**Liver proteome of aged male C57BL/6J mice after chronic five-drug polypharmacy, with and without deprescribing**

Male C57BL/6J mice ate standard chow or chow containing five drugs commonly taken by older people from 12 to 26 months of age. The drugs were oxycodone (an opioid), oxybutynin (an anticholinergic), citalopram (an SSRI), simvastatin (a cholesterol-lowering HMG-CoA reductase inhibitor) and metoprolol (a beta-blocker). A third group had the drugs gradually withdrawn from 21 months, with everything stopped by 23 months. Livers, perfused to remove blood, were collected at 26 months and analysed by label-free DIA proteomics.

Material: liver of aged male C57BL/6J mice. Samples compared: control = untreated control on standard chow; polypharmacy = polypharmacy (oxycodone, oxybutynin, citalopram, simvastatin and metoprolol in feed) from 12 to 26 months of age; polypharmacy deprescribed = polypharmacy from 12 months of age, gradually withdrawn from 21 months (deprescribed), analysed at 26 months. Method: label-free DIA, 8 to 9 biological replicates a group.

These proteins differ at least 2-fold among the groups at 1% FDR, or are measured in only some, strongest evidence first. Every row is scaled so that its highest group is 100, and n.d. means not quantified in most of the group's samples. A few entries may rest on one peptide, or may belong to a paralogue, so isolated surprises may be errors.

| gene name | protein name | control | polypharmacy | polypharmacy deprescribed |
| --- | --- | --- | --- | --- |
| Cyp2b10 | Cytochrome P450 2B10 | 4 | 100 | 6 |
| Cyp2c55 | Cytochrome P450 2C55 | 17 | 100 | 21 |
| Mvk | Mevalonate kinase | 22 | 100 | 21 |
| Sqle | Squalene monooxygenase | 20 | 100 | 18 |
| Dhcr7 | 7-dehydrocholesterol reductase | 33 | 100 | 31 |
| Mvd | Diphosphomevalonate decarboxylase | 34 | 100 | 25 |
| Cyp51a1 | Lanosterol 14-alpha demethylase | 29 | 100 | 27 |
| Fdft1 | Squalene synthase | 32 | 100 | 25 |
| Idi1 | Isopentenyl-diphosphate Delta-isomerase 1 | 36 | 100 | 27 |
| Fdps | Farnesyl pyrophosphate synthase | 42 | 100 | 36 |
| Rdh11 | Retinol dehydrogenase 11 | 40 | 100 | 40 |
| Abcc3 | ATP-binding cassette sub-family C member 3 | 50 | 100 | 67 |

Cytochrome P450 2B10, a classic target of the xenobiotic-sensing receptor CAR, is the most strongly raised protein under polypharmacy. Cyp2c55 and the efflux transporter Abcc3 also rise. Many enzymes of the mevalonate–cholesterol synthesis pathway (Mvk, Mvd, Idi1, Fdps, Fdft1, Sqle, Cyp51a1, Dhcr7) are elevated several-fold, which fits the compensatory SREBP2 response to statin inhibition of HMG-CoA reductase; in deprescribed mice these proteins fall back close to control levels.